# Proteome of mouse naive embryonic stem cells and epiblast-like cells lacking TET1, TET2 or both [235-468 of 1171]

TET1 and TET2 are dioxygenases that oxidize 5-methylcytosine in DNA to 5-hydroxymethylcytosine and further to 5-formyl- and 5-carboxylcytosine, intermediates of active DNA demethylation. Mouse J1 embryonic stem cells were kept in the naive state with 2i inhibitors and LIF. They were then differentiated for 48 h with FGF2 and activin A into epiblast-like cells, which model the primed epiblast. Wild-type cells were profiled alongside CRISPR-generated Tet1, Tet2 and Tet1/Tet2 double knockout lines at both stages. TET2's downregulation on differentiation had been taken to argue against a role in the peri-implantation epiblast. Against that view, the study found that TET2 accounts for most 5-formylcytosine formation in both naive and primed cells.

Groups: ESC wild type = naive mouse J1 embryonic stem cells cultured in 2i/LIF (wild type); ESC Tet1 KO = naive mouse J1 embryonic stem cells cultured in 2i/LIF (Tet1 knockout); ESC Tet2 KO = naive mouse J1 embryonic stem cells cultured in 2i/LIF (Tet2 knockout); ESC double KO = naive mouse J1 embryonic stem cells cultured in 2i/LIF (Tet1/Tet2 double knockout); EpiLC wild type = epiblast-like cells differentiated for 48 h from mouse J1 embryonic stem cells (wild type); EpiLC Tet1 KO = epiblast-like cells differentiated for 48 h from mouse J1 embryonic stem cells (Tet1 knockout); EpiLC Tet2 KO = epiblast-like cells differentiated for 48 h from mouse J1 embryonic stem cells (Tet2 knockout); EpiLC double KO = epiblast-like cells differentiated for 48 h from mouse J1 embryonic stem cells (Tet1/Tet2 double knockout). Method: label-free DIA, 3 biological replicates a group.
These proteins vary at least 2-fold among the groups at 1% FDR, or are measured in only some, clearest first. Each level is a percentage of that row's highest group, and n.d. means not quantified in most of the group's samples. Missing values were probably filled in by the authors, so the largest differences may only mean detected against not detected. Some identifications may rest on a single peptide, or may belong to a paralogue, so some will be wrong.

Symbol,ESC wild type,ESC Tet1 KO,ESC Tet2 KO,ESC double KO,EpiLC wild type,EpiLC Tet1 KO,EpiLC Tet2 KO,EpiLC double KO
Ubr7,47,44,49,35,100,89,91,86
Aen,58,49,51,28,98,100,80,66
Rcn1,71,95,66,100,35,34,33,38
Llgl2,93,100,96,96,37,38,38,39
Eef1akmt4-Ece2/Eef1akmt4,16,10,11,28,100,79,79,72
Znf326,26,31,27,31,81,100,82,80
Crabp2,8,8,11,10,46,84,100,85
Pycard,73,87,100,90,38,41,42,48
Cstb,63,72,100,58,37,40,68,32
Ctsa,56,96,100,97,23,21,27,23
Qki,86,91,87,100,39,41,41,44
Plk1,46,32,32,37,93,84,100,99
H2-K1/H2-D1,19,22,23,35,96,100,70,95
Mrm3,65,64,58,27,100,87,73,33
S100a13,76,92,100,90,20,10,19,32
Arih2,73,97,78,100,15,49,17,40
P4ha1,57,77,61,100,22,32,33,50
Nfatc2ip,71,70,65,100,34,35,26,40
Ulk1,69,92,81,100,25,17,23,22
Pls1,15,15,17,43,29,70,83,100
Gemin5,43,39,37,32,93,100,85,82
Tead1,89,100,88,75,22,24,22,25
Mpdu1,100,88,82,73,36,32,50,9
Gprc5a,64,100,72,99,46,33,33,23
Nmral1,79,77,73,33,100,96,76,39
Galk2,100,94,83,85,26,24,22,24
Ssbp3,30,31,37,33,71,100,69,74
Ndrg1,44,49,100,77,13,19,57,45
Acaca,36,43,36,41,100,97,92,86
Pttg1,6,6,5,4,65,69,100,65
Sox3,15,9,26,14,94,100,58,71
Man2b1,100,81,98,97,51,29,37,40
Gstp1,39,40,51,34,66,77,100,87
Npc2,100,95,82,85,36,31,33,25
Lactb2,78,100,82,98,38,37,52,36
Tfeb,88,100,89,79,33,32,23,25
Rbm47,23,97,22,100,26,22,21,30
H1-2,90,83,79,100,41,37,29,45
Bag3,59,99,89,100,37,34,45,38
Tcf25,41,20,44,39,100,39,91,62
Acaa1a,64,81,63,100,34,37,36,48
Bin2,9,56,100,51,39,57,71,66
Eef1akmt1,28,24,28,27,97,93,100,82
Cdkal1,100,97,77,76,43,25,21,23
Ccdc124,53,31,57,39,90,68,100,70
Stk38,100,91,81,88,34,39,34,37
Myo1e,70,83,100,92,36,41,54,57
Cyp51a1,52,42,33,34,83,100,76,79
Etfa,87,100,84,86,40,44,40,39
Aldoc,72,99,78,100,31,33,30,33
Nptn,67,100,72,92,25,41,35,41
Irgm1,18,20,15,27,58,19,100,21
Amacr,51,67,100,57,15,17,35,19
Atp2b1,76,100,78,80,35,40,37,35
Ibtk,40,19,73,68,100,96,95,92
Aldh3a2,57,61,100,69,32,30,55,35
Anxa1,52,29,58,7,36,14,100,30
Pakap,83,67,100,77,29,34,50,23
Klhdc4,60,33,48,35,100,70,80,73
Pkp4,84,98,87,100,49,25,24,23
Ptpn6,82,90,100,93,39,37,49,47
Impact,100,96,69,52,74,62,54,35
Cyb5r1,83,93,100,89,38,37,35,38
Rbms2,31,33,29,35,47,100,45,87
Ostf1,60,61,100,73,33,34,51,37
Ralb,76,87,100,79,34,33,46,38
Aldh6a1,100,86,93,73,34,34,39,33
Bcar1,21,25,30,42,100,74,96,85
Hibadh,80,86,77,100,37,42,35,43
Pkn1,100,69,100,91,43,32,47,57
Map2k6,72,75,74,100,30,31,28,33
Tcf7l1,47,49,51,32,92,100,72,82
Vdac1,71,88,67,100,41,49,44,51
Hells,43,42,42,50,89,78,94,100
Dhx38,60,32,48,39,100,59,92,67
Cobl,93,100,90,100,16,17,10,24
Elmod2,89,66,100,79,40,29,49,46
Cept1,83,100,80,94,34,36,38,43
Hint2,86,81,100,66,44,41,44,32
Gpt2,65,43,100,38,46,42,63,34
Ptbp3,74,94,94,100,36,27,38,37
Grb10,14,11,11,11,52,59,44,100
Cmas,100,89,90,93,36,32,32,28
Casp3,58,40,59,37,100,61,93,66
Spen,22,23,31,81,100,96,76,94
Nucks1,81,100,79,98,35,56,35,43
Prdm16,49,41,37,45,82,90,75,100
Cox6b1,87,87,72,100,42,56,34,44
Ndufa12,79,100,69,74,51,56,35,46
G6pdx,45,41,46,45,90,89,100,70
Acsf2,32,68,100,83,23,26,50,46
Macroh2a2,93,70,100,86,36,34,40,27
Mvk,48,40,43,32,83,84,100,65
Dock1,75,100,79,84,27,23,18,24
Spty2d1,21,29,27,31,91,87,77,100
Map1lc3b,40,27,40,54,85,58,100,65
Slc7a1,73,77,100,81,24,28,62,44
Pfkm,36,53,46,64,94,92,100,100
Ddah1,69,96,100,49,13,18,33,11
Anxa6,86,80,100,89,37,41,62,48
Adprh,85,100,84,91,35,32,37,40
Ssna1,37,55,57,100,29,31,39,58
Brd1,79,84,100,91,38,38,55,42
Auh,47,83,68,100,6,10,9,5
Qprt,37,43,54,47,72,100,71,87
Ldha,46,51,31,89,75,87,55,100
Pdlim7,16,13,14,33,77,100,75,87
Fblim1,100,78,77,61,39,34,27,29
Pacsin2,49,64,100,61,35,44,73,49
Cox7a2,87,96,71,100,45,63,35,47
P3h2,31,30,22,19,91,89,100,86
Hpcal1,27,44,100,90,89,91,93,100
Sh3bp1,53,86,100,82,33,24,32,25
Zscan10,55,32,49,37,92,85,91,100
Eci2,87,100,83,74,28,27,29,26
Trap1,92,96,92,43,83,100,82,47
Ect2,59,43,36,38,78,76,96,100
Cyb5a,63,48,49,43,99,100,94,76
Txnrd1,52,49,55,45,99,96,100,78
Mvd,22,15,33,52,79,50,100,45
Cyb5r3,57,67,100,56,39,40,72,38
Atp6ap2,90,100,96,89,33,30,38,39
Vdac3,100,82,98,97,57,40,55,50
Nav2,45,23,19,19,89,100,83,90
Znf710,71,85,92,100,27,31,45,43
Snap47,36,39,45,30,100,84,95,91
Lrch1,83,100,83,96,30,16,34,36
Ctsd,77,93,100,79,43,44,52,46
Zmynd8,45,43,52,38,89,99,84,100
Capn2,51,32,58,59,66,31,100,78
Hsd17b14,100,85,70,62,35,30,34,25
Gne,100,16,30,13,39,35,71,33
Pdhx,91,100,75,86,49,57,43,50
Bpnt1,81,67,70,100,53,39,48,51
Klf4,42,68,36,100,6,14,12,26
Slc38a2,33,30,35,17,68,100,74,60
Zfp57,91,100,82,92,29,31,44,30
Vps35l,93,100,46,29,7,9,7,23
Gga1,25,66,51,36,48,65,87,100
Anp32a,80,100,74,93,42,41,43,50
Agk,100,98,73,94,37,38,37,40
Cst3,57,95,94,100,8,11,67,60
Mrps7,100,48,36,27,26,27,23,23
Glrx,47,75,100,79,38,56,76,69
Hspb1,64,95,100,76,40,47,91,77
Plcb3,91,100,98,97,46,43,45,45
Gfpt2,100,96,71,58,50,54,56,37
Rplp1,100,86,59,34,27,34,26,28
Prep,74,100,79,91,41,46,49,50
Proser1,80,66,88,18,93,50,100,57
Plekhg5,79,80,100,71,23,25,44,30
Slfn9,25,35,39,100,65,66,90,36
Nup210,77,93,75,100,45,49,45,59
Ndufa9,78,100,65,69,52,57,34,44
Acat1,65,70,66,100,42,45,37,58
Lrpap1,94,100,96,100,39,56,54,50
Ndufb6,100,96,56,55,12,48,16,34
Zdhhc13,9,30,93,64,78,100,60,88
Rab18,74,100,83,85,39,44,45,46
Khnyn,61,58,32,23,100,95,78,50
Plekhf2,84,95,90,100,45,45,53,45
Calu,88,91,87,100,48,47,51,52
Uchl1,55,34,46,40,84,54,100,50
Tfcp2l1,95,92,63,100,21,30,5,33
Akap1,69,92,96,100,42,44,47,48
Cryzl1,82,94,100,75,39,30,40,24
Serpinh1,39,47,100,32,51,53,84,44
Stx16,100,20,19,18,10,9,10,11
Ero1a,55,61,100,77,38,41,57,47
Fasn,40,40,41,41,100,90,86,80
Ptgr1,69,53,96,50,54,38,100,39
Glyr1,100,95,85,57,69,63,62,40
Pdha1,76,100,68,95,45,56,41,45
Tarbp2,40,38,61,41,63,62,100,59
Baz2b,38,82,67,100,23,26,17,29
Aurkb,39,38,34,40,82,67,100,85
Deptor,61,68,100,67,39,26,77,44
Sec24d,18,16,10,11,76,33,36,100
F11r,41,49,48,41,91,92,100,91
Atp1b1,69,100,86,81,36,29,46,37
Bcat1,85,100,73,97,40,56,39,40
Rangrf,44,37,45,49,80,88,100,81
Galm,100,73,83,56,57,40,52,38
Terf2ip,84,81,100,91,48,51,40,30
Rai14,67,61,100,59,44,39,63,47
Foxd3,38,43,32,65,98,100,77,80
Hook3,96,72,100,93,38,25,53,53
Trim33,50,55,46,52,84,96,72,100
Znf593,45,35,54,53,95,80,100,82
Itga5,57,36,100,36,25,12,57,35
Tagln2,76,57,100,67,61,39,91,52
Galk1,45,50,39,69,78,87,65,100
Cox6a1,76,79,85,100,45,52,25,54
Rptor,72,100,68,86,15,10,16,19
Slc1a5,82,93,100,59,50,44,63,34
Gsr,100,73,91,80,74,45,73,54
Vcl,40,53,45,55,91,100,85,100
Lamb1,43,21,21,19,81,85,74,100
Esrp1,40,64,65,18,78,90,87,100
Dut,36,32,36,41,100,69,84,70
Slc38a4,12,54,6,9,57,27,100,16
Add3,78,74,82,100,43,23,22,28
Tpd52,72,100,93,98,41,51,54,57
Blvrb,58,48,100,49,73,63,93,43
Fzd7/Fzd2,55,44,46,28,93,100,70,78
Mre11,54,42,76,47,84,73,100,87
Cdca2,52,30,44,39,100,71,92,82
Txndc12,89,98,100,97,55,46,58,50
Kdm2b,53,48,29,70,69,84,88,100
Gclc,55,51,60,44,86,86,100,87
Rbm3,64,46,41,52,100,74,88,73
Sec24a,90,87,100,81,28,38,43,41
Aldh18a1,79,99,100,100,43,49,45,53
Sdhb,95,100,79,94,47,55,44,50
Msantd3,81,80,52,100,35,53,38,73
Apool,100,99,76,96,54,54,41,52
Impa2,73,96,79,100,45,44,43,44
Acad11,65,100,58,59,16,13,11,12
Mcam,74,100,95,73,16,31,24,36
Optn,55,50,21,43,95,82,84,100
Map4k4,78,100,93,75,39,48,50,52
Asph,100,82,73,79,50,47,39,45
Gstt2,48,58,35,30,76,100,76,76
Glipr2,61,56,100,38,35,43,68,46
Eri1,71,45,69,62,95,60,100,75
Ndufa10,87,100,65,71,59,73,39,52
Sall1,69,49,44,48,100,68,81,86
Slc25a4,100,86,89,95,79,40,69,45
Tpt1,43,41,43,43,81,100,75,86
Nfu1,91,85,100,85,45,51,53,47
Cat,94,95,100,80,64,54,75,46
Hspa1b/Hspa1a,25,27,60,61,50,43,100,88
Sgpl1,57,100,56,75,37,69,38,73
Fnbp1,58,100,86,60,12,16,10,11